# Amino acids and biogenic amines in honeybee worker guts after feeding with three plant protection products

Young marked worker honeybees (Apis mellifera) in observation hives were fed once with sucrose syrup containing a sublethal, field-relevant dose of one of three plant protection products, or with plain syrup as a control. Cantus is a fungicide (the succinate dehydrogenase inhibitor boscalid), ClickPro is a glyphosate herbicide and SIVANTOprime is an insecticide (flupyradifurone, which acts on nicotinic acetylcholine receptors). Guts without the honey crop were dissected, pooled three per sample, and 3 and 7 days after feeding were measured for amino acids and biogenic amines by targeted LC-MS/MS.

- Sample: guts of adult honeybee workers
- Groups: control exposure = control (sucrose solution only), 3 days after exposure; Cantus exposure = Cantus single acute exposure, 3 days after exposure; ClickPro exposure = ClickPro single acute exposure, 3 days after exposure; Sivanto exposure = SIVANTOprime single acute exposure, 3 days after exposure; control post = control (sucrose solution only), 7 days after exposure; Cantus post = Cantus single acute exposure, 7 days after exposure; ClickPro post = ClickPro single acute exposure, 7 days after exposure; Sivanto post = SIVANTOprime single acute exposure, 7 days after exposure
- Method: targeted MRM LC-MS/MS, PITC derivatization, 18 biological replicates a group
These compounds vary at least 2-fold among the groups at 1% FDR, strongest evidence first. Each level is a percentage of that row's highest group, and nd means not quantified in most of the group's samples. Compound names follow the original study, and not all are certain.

name,control exposure,Cantus exposure,ClickPro exposure,Sivanto exposure,control post,Cantus post,ClickPro post,Sivanto post
Ornithine,100,23,22,62,26,26,21,21
Glutamine,40,47,34,44,100,80,79,80
GABA,69,74,33,44,100,74,43,86
Aspartic acid,100,74,46,73,39,72,46,39
Tyramine,100,47,35,65,53,46,29,55
Serotonin,100,65,68,57,89,76,45,75
Kynurenine,100,48,36,70,65,44,33,43
Valine,92,94,61,48,87,100,87,95

Ornithine stands out: it is highest in control guts 3 days after feeding. The Cantus and ClickPro groups at that time, and all groups at the later time, sit at roughly a fifth to a quarter of that level, while the SIVANTOprime group at 3 days is at about three fifths. Glutamine tends to be higher 7 days after feeding than at 3 days in every treatment, pointing to an effect of bee age or time in the hive rather than of any product. Each treatment was given to a whole hive, one hive per experimental round, so the 18 samples per group come from only three colonies. Differences between colonies can therefore add to the treatment effects, and variation between pooled samples is considerable.